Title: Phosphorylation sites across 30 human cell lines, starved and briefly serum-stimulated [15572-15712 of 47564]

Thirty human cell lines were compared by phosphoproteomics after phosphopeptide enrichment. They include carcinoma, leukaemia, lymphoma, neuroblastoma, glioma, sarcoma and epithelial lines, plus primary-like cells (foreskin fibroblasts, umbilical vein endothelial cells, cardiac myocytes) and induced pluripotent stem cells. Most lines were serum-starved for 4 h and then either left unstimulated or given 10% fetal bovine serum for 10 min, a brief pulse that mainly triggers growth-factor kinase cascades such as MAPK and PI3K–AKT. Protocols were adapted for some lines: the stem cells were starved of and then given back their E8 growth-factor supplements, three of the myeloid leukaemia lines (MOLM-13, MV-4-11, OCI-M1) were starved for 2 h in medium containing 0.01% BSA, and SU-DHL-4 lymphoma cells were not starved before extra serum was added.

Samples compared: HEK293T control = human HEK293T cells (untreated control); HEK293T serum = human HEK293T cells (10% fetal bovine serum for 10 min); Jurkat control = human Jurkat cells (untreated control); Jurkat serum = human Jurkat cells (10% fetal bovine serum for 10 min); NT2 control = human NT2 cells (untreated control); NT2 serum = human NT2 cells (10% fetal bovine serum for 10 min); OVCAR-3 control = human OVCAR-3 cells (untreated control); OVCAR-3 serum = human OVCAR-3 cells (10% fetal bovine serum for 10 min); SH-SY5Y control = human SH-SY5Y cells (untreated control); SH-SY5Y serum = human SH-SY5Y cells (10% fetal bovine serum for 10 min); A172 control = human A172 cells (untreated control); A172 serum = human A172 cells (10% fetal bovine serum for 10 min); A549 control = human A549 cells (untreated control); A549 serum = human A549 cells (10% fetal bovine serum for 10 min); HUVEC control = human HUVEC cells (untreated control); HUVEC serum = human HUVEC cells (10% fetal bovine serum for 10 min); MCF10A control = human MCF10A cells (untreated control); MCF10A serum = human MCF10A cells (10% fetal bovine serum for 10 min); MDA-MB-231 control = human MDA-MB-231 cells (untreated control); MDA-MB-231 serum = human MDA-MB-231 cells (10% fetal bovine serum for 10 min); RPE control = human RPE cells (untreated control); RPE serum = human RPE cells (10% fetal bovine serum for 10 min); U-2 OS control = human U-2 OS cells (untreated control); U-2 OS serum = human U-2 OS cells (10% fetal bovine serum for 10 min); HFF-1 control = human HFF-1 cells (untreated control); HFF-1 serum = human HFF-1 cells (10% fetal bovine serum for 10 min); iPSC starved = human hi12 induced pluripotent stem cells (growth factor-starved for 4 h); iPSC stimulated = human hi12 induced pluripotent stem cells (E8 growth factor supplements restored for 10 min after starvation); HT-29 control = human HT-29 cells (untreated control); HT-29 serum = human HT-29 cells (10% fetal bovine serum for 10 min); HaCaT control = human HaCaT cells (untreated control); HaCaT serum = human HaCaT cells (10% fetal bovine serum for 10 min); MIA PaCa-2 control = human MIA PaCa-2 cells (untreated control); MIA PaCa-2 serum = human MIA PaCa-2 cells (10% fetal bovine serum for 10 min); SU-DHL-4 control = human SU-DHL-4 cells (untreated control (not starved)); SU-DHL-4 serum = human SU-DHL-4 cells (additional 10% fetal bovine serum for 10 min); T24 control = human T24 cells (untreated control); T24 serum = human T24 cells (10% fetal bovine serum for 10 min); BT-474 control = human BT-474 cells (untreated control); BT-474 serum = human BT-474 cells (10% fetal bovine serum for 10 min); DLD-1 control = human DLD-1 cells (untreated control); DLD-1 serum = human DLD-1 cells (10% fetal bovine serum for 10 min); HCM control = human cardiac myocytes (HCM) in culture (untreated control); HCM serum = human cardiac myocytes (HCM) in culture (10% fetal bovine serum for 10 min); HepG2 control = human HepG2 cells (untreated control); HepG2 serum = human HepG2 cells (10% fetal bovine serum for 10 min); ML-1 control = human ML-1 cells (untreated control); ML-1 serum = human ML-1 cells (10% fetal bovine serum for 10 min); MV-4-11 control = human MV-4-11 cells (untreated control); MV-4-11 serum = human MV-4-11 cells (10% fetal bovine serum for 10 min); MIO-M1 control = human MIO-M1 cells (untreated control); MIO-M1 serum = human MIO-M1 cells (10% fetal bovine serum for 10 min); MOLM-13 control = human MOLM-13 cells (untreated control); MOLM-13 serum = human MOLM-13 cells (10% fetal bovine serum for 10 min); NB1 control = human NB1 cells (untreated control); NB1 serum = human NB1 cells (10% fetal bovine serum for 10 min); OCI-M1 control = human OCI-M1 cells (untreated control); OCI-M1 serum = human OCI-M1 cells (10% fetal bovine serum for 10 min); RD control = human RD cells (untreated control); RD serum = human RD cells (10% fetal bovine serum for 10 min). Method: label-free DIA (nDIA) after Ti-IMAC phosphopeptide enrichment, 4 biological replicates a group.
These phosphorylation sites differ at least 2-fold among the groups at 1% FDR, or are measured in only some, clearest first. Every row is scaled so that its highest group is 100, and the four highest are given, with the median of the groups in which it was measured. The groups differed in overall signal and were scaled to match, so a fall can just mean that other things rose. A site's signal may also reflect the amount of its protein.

TAF3 T364, Transcription initiation factor TFIID subunit 3 [Q5VWG9]	SU-DHL-4 control (100), SU-DHL-4 serum (84), Jurkat control (37), HT-29 serum (36), median of 60 (10)
ZNF592 S573, Zinc finger protein 592 [Q92610]	DLD-1 control (100), A549 control (97), A549 serum (92), MV-4-11 serum (92), median of 60 (39)
ZC3H14 S475, Zinc finger CCCH domain-containing protein 14 [Q6PJT7]	HepG2 serum (100), DLD-1 serum (81), HepG2 control (76), MDA-MB-231 serum (67), median of 38 (23)
LRRC8B S184, Volume-regulated anion channel subunit LRRC8B [Q6P9F7]	SU-DHL-4 serum (100), NB1 serum (66), SU-DHL-4 control (62), MIA PaCa-2 serum (56), median of 30 (17)
LRIG1 S1093, Leucine-rich repeats and immunoglobulin-like domains protein 1 [Q96JA1]	OVCAR-3 control (100), OVCAR-3 serum (71), MIO-M1 control (58), BT-474 control (51), median of 24 (11)
YTHDF1 S350, YTH domain-containing family protein 1 [Q9BYJ9]	U-2 OS control (100), iPSC starved (92), U-2 OS serum (90), iPSC stimulated (88), median of 30 (54)
PROM2 S818, Prominin-2 [Q8N271]	MCF10A serum (100), MCF10A control (94), HaCaT control (90), HaCaT serum (58), median of 10 (33)
PRRG4 S202, Transmembrane gamma-carboxyglutamic acid protein 4 [Q9BZD6]	OVCAR-3 serum (100), HaCaT serum (93), OVCAR-3 control (53), HaCaT control (47), median of 18 (5)
NOS1 S852, Nitric oxide synthase 1 [P29475]	OVCAR-3 serum (100), HaCaT serum (18), OVCAR-3 control (12), NT2 serum (7), median of 10 (4)
TICAM2 S22, TIR domain-containing adapter molecule 2 [Q86XR7]	MIO-M1 control (100), MIO-M1 serum (96), HCM control (74), HCM serum (67), median of 26 (9)
MSN S429, Moesin [P26038]	HUVEC control (100), HUVEC serum (92), MIO-M1 serum (13), OVCAR-3 serum (12), median of 30 (8)
KPNA2 S62, Importin subunit alpha-1 [P52292]	iPSC stimulated (100), iPSC starved (94), OVCAR-3 control (66), OVCAR-3 serum (60), median of 60 (31)
MELK S529, Maternal embryonic leucine zipper kinase [Q14680]	T24 control (100), MDA-MB-231 control (86), MDA-MB-231 serum (78), OVCAR-3 control (71), median of 50 (29)
SF3B1 T354, Splicing factor 3B subunit 1 [O75533]	A172 control (100), A172 serum (94), HEK293T control (89), HEK293T serum (88), median of 52 (37)
SRRM2 T111, Serine/arginine repetitive matrix protein 2 [Q9UQ35]	HepG2 control (100), HepG2 serum (78), NB1 control (42), DLD-1 control (42), median of 58 (10)
SRRM1 S463, Serine/arginine repetitive matrix protein 1 [Q8IYB3]	SU-DHL-4 serum (100), MIA PaCa-2 control (100), SU-DHL-4 control (75), MIA PaCa-2 serum (74), median of 20 (15)
MEX3B S63, RNA-binding protein MEX3B [Q6ZN04]	MIO-M1 serum (100), MDA-MB-231 serum (67), NT2 serum (36), RD control (33), median of 22 (11)
PHKA2 S979, Phosphorylase b kinase regulatory subunit alpha, liver isoform [P46019]	SU-DHL-4 control (100), HepG2 control (88), HepG2 serum (78), HT-29 serum (60), median of 48 (17)
CNNM3 S661, Metal transporter CNNM3 [Q8NE01]	HepG2 control (100), HepG2 serum (82), ML-1 serum (47), MOLM-13 serum (46), median of 32 (16)
EPS8L2 S231, Epidermal growth factor receptor kinase substrate 8-like protein 2 [Q9H6S3]	DLD-1 control (100), DLD-1 serum (91), HaCaT serum (38), OVCAR-3 control (30), median of 30 (8)
USP42 S494, Ubiquitin carboxyl-terminal hydrolase 42 [Q9H9J4]	SU-DHL-4 control (100), U-2 OS control (96), SH-SY5Y control (95), U-2 OS serum (90), median of 50 (22)
ZFHX4 T3112, Zinc finger homeobox protein 4 [Q86UP3]	T24 control (100), HEK293T serum (50), HEK293T control (46), NB1 control (42), median of 22 (18)
TBL1XR1 S123, F-box-like/WD repeat-containing protein TBL1XR1 [Q9BZK7]	T24 control (100), T24 serum (91), HT-29 serum (88), OVCAR-3 control (84), median of 38 (47)
AKNA S534, Microtubule organization protein AKNA [Q7Z591]	SU-DHL-4 control (100), SU-DHL-4 serum (87), MV-4-11 serum (70), Jurkat control (52), median of 18 (19)
DNAJB2 S158, DnaJ homolog subfamily B member 2 [P25686]	HCM serum (100), U-2 OS serum (75), RPE serum (68), A172 serum (62), median of 38 (12)
ZNF106 S1026, Zinc finger protein 106 [Q9H2Y7]	SU-DHL-4 control (100), SU-DHL-4 serum (88), NT2 control (83), NT2 serum (79), median of 58 (17)
SLC30A1 S172, Proton-coupled zinc antiporter SLC30A1 [Q9Y6M5]	MCF10A control (100), ML-1 control (83), MCF10A serum (82), iPSC stimulated (78), median of 20 (41)
TRPM7 S1404, Transient receptor potential cation channel subfamily M member 7 [Q96QT4]	MIO-M1 control (100), HFF-1 control (76), HCM control (64), MIO-M1 serum (61), median of 58 (17)
CDC42BPA S1629, Serine/threonine-protein kinase MRCK alpha [Q5VT25]	HFF-1 serum (100), HUVEC serum (73), MIO-M1 serum (60), HCM serum (60), median of 52 (15)
MET T977, Hepatocyte growth factor receptor [P08581]	RPE control (100), T24 control (95), T24 serum (74), HT-29 control (65), median of 28 (11)
ZSCAN21 S157, Zinc finger and SCAN domain-containing protein 21 [Q9Y5A6]	SH-SY5Y control (100), SH-SY5Y serum (92), iPSC starved (77), NB1 serum (44), median of 40 (11)
SLC19A1 S515, Reduced folate transporter [P41440]	MIA PaCa-2 serum (100), HEK293T serum (81), MIA PaCa-2 control (78), HEK293T control (78), median of 28 (33)
CDC5L T438, Cell division cycle 5-like protein [Q99459]	MV-4-11 control (100), MV-4-11 serum (98), Jurkat control (62), Jurkat serum (58), median of 38 (17)
CRYBG3 S395, Very large A-kinase anchor protein [Q68DQ2]	HFF-1 control (100), NB1 control (86), HCM control (77), HUVEC control (71), median of 56 (18)
TECPR2 T726, Tectonin beta-propeller repeat-containing protein 2 [O15040]	HCM serum (100), HFF-1 serum (85), BT-474 serum (45), HCM control (44), median of 56 (11)
BRAF S151, Serine/threonine-protein kinase B-raf [P15056]	MIA PaCa-2 serum (100), SU-DHL-4 control (66), SU-DHL-4 serum (61), SH-SY5Y serum (57), median of 60 (19)
BANP S100, Protein BANP [Q8N9N5]	MV-4-11 serum (100), MV-4-11 control (93), SU-DHL-4 control (52), SH-SY5Y control (49), median of 58 (19)
PRKD3 S216, Serine/threonine-protein kinase D3 [O94806]	HFF-1 serum (100), HCM serum (66), RPE serum (63), OVCAR-3 serum (55), median of 60 (16)
TAF15 S355, TATA-binding protein-associated factor 2N [Q92804]	HT-29 control (100), HT-29 serum (56), MOLM-13 control (42), Jurkat serum (42), median of 24 (14)
RAPH1 T1172, Ras-associated and pleckstrin homology domains-containing protein 1 [Q70E73]	HFF-1 control (100), HFF-1 serum (80), MIO-M1 control (75), RPE control (75), median of 50 (19)
RUVBL2 S437, RuvB-like 2 [Q9Y230]	MDA-MB-231 serum (100), MDA-MB-231 control (84), MIA PaCa-2 control (43), RD serum (41), median of 42 (13)
ACLY T77, ATP-citrate synthase [P53396]	A549 serum (100), MOLM-13 control (100), MOLM-13 serum (88), A549 control (71), median of 28 (24)
SHANK2 S1613, SH3 and multiple ankyrin repeat domains protein 2 [Q9UPX8]	NB1 serum (100), BT-474 serum (98), NB1 control (88), BT-474 control (48), median of 20 (11)
RNF169 S485, E3 ubiquitin-protein ligase RNF169 [Q8NCN4]	OCI-M1 serum (100), OCI-M1 control (91), iPSC stimulated (48), HaCaT control (48), median of 52 (18)
IL10RB S261, Interleukin-10 receptor subunit beta [Q08334]	SU-DHL-4 control (100), SU-DHL-4 serum (99), A172 control (29), MV-4-11 control (28), median of 38 (14)
CENPA S17, Histone H3-like centromeric protein A [P49450]	Jurkat serum (100), Jurkat control (86), NT2 control (72), MIA PaCa-2 control (69), median of 60 (34)
CENPA S19, Histone H3-like centromeric protein A [P49450]	Jurkat serum (100), Jurkat control (86), NT2 control (72), MIA PaCa-2 control (69), median of 60 (34)
ZC3HC1 T28, Zinc finger C3HC-type protein 1 [Q86WB0]	HEK293T control (100), NT2 control (93), HEK293T serum (88), SH-SY5Y control (78), median of 56 (22)
ARHGAP21 S483, Rho GTPase-activating protein 21 [Q5T5U3]	HCM serum (100), HFF-1 serum (76), NB1 serum (60), A549 serum (55), median of 30 (14)
TRAPPC14 S546, Trafficking protein particle complex subunit 14 [Q8WVR3]	NB1 serum (100), SH-SY5Y control (80), NB1 control (79), SH-SY5Y serum (67), median of 28 (19)
SEPTIN9 S85, Septin-9 [Q9UHD8]	HFF-1 control (100), HaCaT control (73), RPE control (71), MCF10A control (55), median of 60 (17)
TTBK2 T1139, Tau-tubulin kinase 2 [Q6IQ55]	NB1 control (100), SH-SY5Y serum (80), SH-SY5Y control (77), NB1 serum (75), median of 36 (13)
GPR153 S456, Probable G-protein coupled receptor 153 [Q6NV75]	MCF10A control (100), MCF10A serum (87), HFF-1 control (67), HFF-1 serum (31), median of 26 (3)
KDM3A S445, Lysine-specific demethylase 3A [Q9Y4C1]	NB1 serum (100), HepG2 serum (95), NB1 control (88), HepG2 control (87), median of 60 (38)
ARHGEF17 S507, Rho guanine nucleotide exchange factor 17 [Q96PE2]	HFF-1 control (100), HFF-1 serum (46), MIO-M1 control (45), HCM control (41), median of 46 (10)
MNAT1 T51, CDK-activating kinase assembly factor MAT1 [P51948]	OCI-M1 control (100), OCI-M1 serum (64), Jurkat serum (39), HaCaT serum (36), median of 34 (16)
PDCD2L S20, Programmed cell death protein 2-like [Q9BRP1]	Jurkat serum (100), Jurkat control (99), A549 serum (89), A549 control (85), median of 60 (21)
RAI14 S286, Ankycorbin [Q9P0K7]	MCF10A control (100), A549 control (72), HT-29 control (39), RPE control (35), median of 34 (3)
STIM2 S680, Stromal interaction molecule 2 [Q9P246]	NB1 serum (100), NB1 control (94), ML-1 serum (53), T24 control (50), median of 60 (20)
MBD2 S44, Methyl-CpG-binding domain protein 2 [Q9UBB5]	SU-DHL-4 serum (100), SU-DHL-4 control (67), Jurkat serum (50), Jurkat control (47), median of 40 (16)
MYO9A S1349, Unconventional myosin-IXa [B2RTY4]	SU-DHL-4 serum (100), SU-DHL-4 control (76), A549 serum (37), ML-1 control (32), median of 44 (11)
LIN37 S138, Protein lin-37 homolog [Q96GY3]	Jurkat serum (100), MV-4-11 serum (93), OCI-M1 control (86), MV-4-11 control (80), median of 54 (28)
SFPQ S496, Splicing factor, proline- and glutamine-rich [P23246]	HEK293T serum (100), NT2 serum (97), HT-29 control (91), Jurkat serum (86), median of 58 (38)
CCAR2 S124, Cell cycle and apoptosis regulator protein 2 [Q8N163]	OVCAR-3 serum (100), MV-4-11 serum (93), MV-4-11 control (83), HFF-1 serum (78), median of 60 (30)
SVIL S1225, Supervillin [O95425]	RPE serum (100), HFF-1 serum (85), NB1 serum (82), MCF10A serum (68), median of 18 (45)
PXN S126, Paxillin [P49023]	MCF10A serum (100), A172 serum (80), MDA-MB-231 control (76), RD serum (72), median of 46 (26)
PAPSS2 S92, Bifunctional 3'-phosphoadenosine 5'-phosphosulfate synthase 2 [O95340]	HCM control (100), HCM serum (99), RPE control (51), HUVEC control (47), median of 30 (14)
PEAK1 S214, Inactive tyrosine-protein kinase PEAK1 [Q9H792]	HFF-1 control (100), HFF-1 serum (83), HCM control (67), HCM serum (64), median of 40 (12)
DYNC1H1 S2410, Cytoplasmic dynein 1 heavy chain 1 [Q14204]	MDA-MB-231 serum (100), MDA-MB-231 control (92), A549 control (68), A549 serum (50), median of 38 (13)
RIOK3 S8, Serine/threonine-protein kinase RIO3 [O14730]	MCF10A serum (100), HCM serum (99), DLD-1 serum (85), DLD-1 control (52), median of 60 (19)
EHBP1L1 S170, EH domain-binding protein 1-like protein 1 [Q8N3D4]	A172 serum (100), MCF10A serum (80), A172 control (77), U-2 OS serum (71), median of 48 (21)
REM2 T31, GTP-binding protein REM 2 [Q8IYK8]	OVCAR-3 control (100), OVCAR-3 serum (83), iPSC starved (66), SH-SY5Y control (63), median of 12 (16)
TNIP1 S403, TNFAIP3-interacting protein 1 [Q15025]	SU-DHL-4 control (100), SU-DHL-4 serum (86), MDA-MB-231 serum (61), Jurkat control (61), median of 60 (29)
THRAP3 S220, Thyroid hormone receptor-associated protein 3 [Q9Y2W1]	ML-1 serum (100), A549 serum (49), HCM serum (47), U-2 OS control (42), median of 24 (13)
EML4 S146, Echinoderm microtubule-associated protein-like 4 [Q9HC35]	HepG2 control (100), HepG2 serum (100), HT-29 control (59), HT-29 serum (53), median of 60 (9)
CIZ1 S868, Cip1-interacting zinc finger protein [Q9ULV3]	BT-474 serum (100), A172 serum (58), T24 control (52), A172 control (50), median of 48 (17)
NUP88 S540, Nuclear pore complex protein Nup88 [Q99567]	HepG2 serum (100), HepG2 control (92), NT2 control (56), NT2 serum (43), median of 58 (11)
CDCA5 S79, Sororin [Q96FF9]	T24 serum (100), U-2 OS serum (97), OVCAR-3 serum (90), BT-474 serum (89), median of 54 (31)
CDK17 S180, Cyclin-dependent kinase 17 [Q00537]	HUVEC control (100), HUVEC serum (84), RPE serum (34), HFF-1 serum (29), median of 60 (9)
RRM2 S20, Ribonucleoside-diphosphate reductase subunit M2 [P31350]	Jurkat control (100), Jurkat serum (95), DLD-1 control (93), T24 control (93), median of 60 (41)
TUBB4B T55, Tubulin beta-4B chain [P68371]	HFF-1 control (100), HFF-1 serum (87), A172 serum (38), MCF10A control (38), median of 60 (14)
SBDS T5, Ribosome maturation protein SBDS [Q9Y3A5]	T24 control (100), HFF-1 control (86), HT-29 control (77), HT-29 serum (75), median of 52 (30)
REV3L S2171, DNA polymerase zeta catalytic subunit [O60673]	HFF-1 control (100), HFF-1 serum (50), SU-DHL-4 control (33), OVCAR-3 control (24), median of 52 (3)
CAVIN3 T205, Caveolae-associated protein 3 [Q969G5]	HaCaT control (100), HFF-1 control (87), T24 control (86), HFF-1 serum (59), median of 14 (32)
SEC24B S1224, Protein transport protein Sec24B [O95487]	NB1 control (100), NB1 serum (98), A172 serum (83), MV-4-11 serum (82), median of 60 (36)
GATAD2A S598, Transcriptional repressor p66-alpha [Q86YP4]	iPSC starved (100), iPSC stimulated (99), MOLM-13 control (77), MOLM-13 serum (76), median of 50 (18)
ATR T1989, Serine/threonine-protein kinase ATR [Q13535]	SU-DHL-4 serum (100), RD control (60), SU-DHL-4 control (52), RD serum (47), median of 40 (12)
INCENP S481, Inner centromere protein [Q9NQS7]	HaCaT control (100), HaCaT serum (80), SU-DHL-4 control (79), SU-DHL-4 serum (50), median of 20 (7)
ARL6IP6 S65, ADP-ribosylation factor-like protein 6-interacting protein 6 [Q8N6S5]	MDA-MB-231 control (100), DLD-1 control (97), MDA-MB-231 serum (95), DLD-1 serum (73), median of 54 (18)
MATR3 S63, Matrin-3 [P43243]	MV-4-11 control (100), MV-4-11 serum (99), T24 control (24), T24 serum (16), median of 12 (11)
CEP192 S1078, Centrosomal protein of 192 kDa [Q8TEP8]	SH-SY5Y control (100), SH-SY5Y serum (88), OVCAR-3 control (83), OVCAR-3 serum (70), median of 40 (19)
GATAD2A S107, Transcriptional repressor p66-alpha [Q86YP4]	Jurkat control (100), Jurkat serum (96), SU-DHL-4 serum (70), MOLM-13 serum (58), median of 60 (18)
DDX5 S6, Probable ATP-dependent RNA helicase DDX5 [P17844]	SU-DHL-4 serum (100), SU-DHL-4 control (99), T24 serum (72), NT2 control (63), median of 20 (30)
AK1 T188, Adenylate kinase isoenzyme 1 [P00568]	MDA-MB-231 serum (100), MCF10A control (72), MCF10A serum (47), MDA-MB-231 control (39), median of 10 (18)
MYH14 S221, Myosin-14 [Q7Z406]	HT-29 control (100), HT-29 serum (91), HaCaT control (77), HaCaT serum (73), median of 20 (5)
ARCN1 S253, Coatomer subunit delta [P48444]	HCM serum (100), HCM control (96), RPE control (78), HFF-1 control (76), median of 54 (17)
SMC4 S982, Structural maintenance of chromosomes protein 4 [Q9NTJ3]	HEK293T control (100), HEK293T serum (98), Jurkat serum (79), Jurkat control (73), median of 50 (26)
PRICKLE3 S475, Prickle planar cell polarity protein 3 [O43900]	ML-1 control (100), ML-1 serum (99), HFF-1 control (49), HEK293T control (43), median of 42 (17)
EHMT1 S1048, Histone-lysine N-methyltransferase EHMT1 [Q9H9B1]	SU-DHL-4 serum (100), SU-DHL-4 control (94), Jurkat serum (87), iPSC stimulated (80), median of 52 (16)
NSD1 Y936, Histone-lysine N-methyltransferase, H3 lysine-36 specific [Q96L73]	iPSC stimulated (100), SU-DHL-4 serum (83), iPSC starved (78), NT2 serum (77), median of 24 (38)
OGT S20, UDP-N-acetylglucosamine--peptide N-acetylglucosaminyltransferase 110 kDa subunit [O15294]	HCM control (100), RD control (85), RD serum (75), MCF10A serum (72), median of 60 (13)
NCOA3 S640, Nuclear receptor coactivator 3 [Q9Y6Q9]	BT-474 serum (100), HaCaT control (92), HaCaT serum (89), BT-474 control (84), median of 60 (17)
EXO1 S376, Exonuclease 1 [Q9UQ84]	OCI-M1 serum (100), OCI-M1 control (95), DLD-1 serum (76), HEK293T serum (72), median of 24 (25)
ZNF609 T823, Zinc finger protein 609 [O15014]	DLD-1 serum (100), NB1 serum (79), NB1 control (71), SH-SY5Y control (52), median of 42 (23)
RPS6KA3 S715, Ribosomal protein S6 kinase alpha-3 [P51812]	HepG2 serum (100), HepG2 control (98), HT-29 serum (51), HT-29 control (49), median of 60 (17)
CDC16 S560, Cell division cycle protein 16 homolog [Q13042]	MIA PaCa-2 control (100), OCI-M1 serum (86), MOLM-13 control (83), MIA PaCa-2 serum (80), median of 60 (25)
BICD2 S658, Protein bicaudal D homolog 2 [Q8TD16]	MCF10A control (100), SU-DHL-4 control (42), MCF10A serum (41), SU-DHL-4 serum (33), median of 14 (6)
JPH1 S220, Junctophilin-1 [Q9HDC5]	HEK293T control (100), OVCAR-3 control (86), OVCAR-3 serum (64), NT2 control (60), median of 22 (6)
GAS2L1 S436 and/or S438, GAS2-like protein 1 [Q99501]	HUVEC control (100), MDA-MB-231 control (61), HUVEC serum (56), MDA-MB-231 serum (48), median of 50 (18)
PAPOLG S552, Poly(A) polymerase gamma [Q9BWT3]	SU-DHL-4 serum (100), SU-DHL-4 control (94), NT2 control (54), HaCaT control (53), median of 20 (20)
SENP2 S344, Sentrin-specific protease 2 [Q9HC62]	ML-1 serum (100), MIO-M1 serum (92), HCM serum (75), MIA PaCa-2 serum (75), median of 56 (16)
FARP2 T22, FERM, ARHGEF and pleckstrin domain-containing protein 2 [O94887]	HT-29 control (100), HFF-1 control (90), MIO-M1 control (89), HT-29 serum (82), median of 52 (26)
NFKB1 S893, Nuclear factor NF-kappa-B p105 subunit [P19838]	SU-DHL-4 control (100), SU-DHL-4 serum (87), MCF10A control (42), Jurkat serum (36), median of 60 (14)
NEFH S776, Neurofilament heavy polypeptide [P12036]	NB1 control (100), NB1 serum (89), SH-SY5Y control (2), SH-SY5Y serum (2), median of 10 (<1)
FRYL S1941 and/or S1945, Protein furry homolog-like [O94915]	ML-1 control (100), ML-1 serum (87), NB1 serum (75), U-2 OS control (68), median of 54 (27)
NCAM2 S765, Neural cell adhesion molecule 2 [O15394]	BT-474 control (100), BT-474 serum (90), HCM control (29), HCM serum (18), median of 14 (2)
SIRT6 S338, NAD-dependent protein deacylase sirtuin-6 [Q8N6T7]	MIA PaCa-2 control (100), MIA PaCa-2 serum (86), MCF10A control (84), HaCaT control (81), median of 48 (37)
TACC2 S2256, Transforming acidic coiled-coil-containing protein 2 [O95359]	HaCaT serum (100), HaCaT control (77), OVCAR-3 serum (70), iPSC stimulated (58), median of 20 (29)
KMT2C S854, Histone-lysine N-methyltransferase 2C [Q8NEZ4]	SU-DHL-4 serum (100), SU-DHL-4 control (85), BT-474 control (83), BT-474 serum (54), median of 56 (12)
CAMSAP3 S1020, Calmodulin-regulated spectrin-associated protein 3 [Q9P1Y5]	HT-29 serum (100), OVCAR-3 control (70), HT-29 control (70), SU-DHL-4 serum (28), median of 22 (4)
MDC1 T1280, Mediator of DNA damage checkpoint protein 1 [Q14676]	HT-29 control (100), HT-29 serum (96), MV-4-11 serum (71), OCI-M1 serum (58), median of 56 (9)
ZNF235 S249, Zinc finger protein 235 [Q14590]	SH-SY5Y control (100), SH-SY5Y serum (99), HEK293T control (88), NT2 control (81), median of 18 (40)
SRCAP S258, Helicase SRCAP [Q6ZRS2]	SU-DHL-4 control (100), SU-DHL-4 serum (83), HaCaT control (69), HepG2 control (65), median of 60 (23)
SHROOM2 S313, Protein Shroom2 [Q13796]	NT2 control (100), HUVEC control (80), NT2 serum (79), BT-474 control (78), median of 22 (10)
CDK12 S325, Cyclin-dependent kinase 12 [Q9NYV4]	BT-474 control (100), BT-474 serum (85), Jurkat control (55), MIA PaCa-2 control (54), median of 58 (19)
GOLGB1 Y458, Golgin subfamily B member 1 [Q14789]	HUVEC serum (100), U-2 OS serum (94), A172 serum (88), U-2 OS control (80), median of 44 (32)
CTNND2 S461, Catenin delta-2 [Q9UQB3]	BT-474 serum (100), BT-474 control (40), NB1 serum (37), NB1 control (28), median of 14 (7)
CLTC S1427, Clathrin heavy chain 1 [Q00610]	OCI-M1 serum (100), OCI-M1 control (80), BT-474 control (30), BT-474 serum (23), median of 18 (10)
CDC7 S302, Cell division cycle 7-related protein kinase [O00311]	OCI-M1 control (100), OCI-M1 serum (92), iPSC stimulated (77), NT2 control (70), median of 44 (24)
NUP205 S1939, Nuclear pore complex protein Nup205 [Q92621]	MV-4-11 control (100), MV-4-11 serum (96), A549 control (51), MOLM-13 control (42), median of 60 (11)
PTK2 S910, Focal adhesion kinase 1 [Q05397]	HT-29 serum (100), HT-29 control (96), HCM serum (93), MDA-MB-231 control (91), median of 60 (22)
CRYBG2 S224, Beta/gamma crystallin domain-containing protein 2 [Q8N1P7]	DLD-1 control (100), DLD-1 serum (91), HaCaT control (59), MCF10A control (24), median of 20 (6)
CALM1 S102, Calmodulin-1 [P0DP23]	HT-29 serum (100), HT-29 control (90), A549 control (87), T24 serum (81), median of 52 (17)
CCDC88A S237, Girdin [Q3V6T2]	HCM control (100), HUVEC control (69), HUVEC serum (60), RD control (58), median of 52 (18)
SHISA3 S137, Protein shisa-3 homolog [A0PJX4]	NB1 serum (100), NB1 control (69), HUVEC serum (60), HUVEC control (55), median of 8 (2)
BAHD1 S405, Bromo adjacent homology domain-containing 1 protein [Q8TBE0]	OCI-M1 serum (100), OCI-M1 control (95), MOLM-13 control (87), MOLM-13 serum (82), median of 36 (22)
SCAP S937, Sterol regulatory element-binding protein cleavage-activating protein [Q12770]	HepG2 serum (100), HepG2 control (81), OCI-M1 control (33), ML-1 control (33), median of 28 (15)
JCAD S1319, Junctional cadherin 5-associated protein [Q9P266]	HFF-1 serum (100), HFF-1 control (84), HUVEC serum (80), HUVEC control (53), median of 16 (13)
AKT1 T479, RAC-alpha serine/threonine-protein kinase [P31749]	HFF-1 serum (100), A172 serum (60), MIO-M1 serum (38), A172 control (29), median of 28 (4)
PTPN12 S19, Tyrosine-protein phosphatase non-receptor type 12 [Q05209]	MDA-MB-231 serum (100), A172 serum (97), MDA-MB-231 control (93), RD serum (91), median of 54 (32)
SEC61A1 S408, Protein transport protein Sec61 subunit alpha isoform 1 [P61619]	HepG2 serum (100), HUVEC serum (80), HepG2 control (77), HUVEC control (74), median of 36 (35)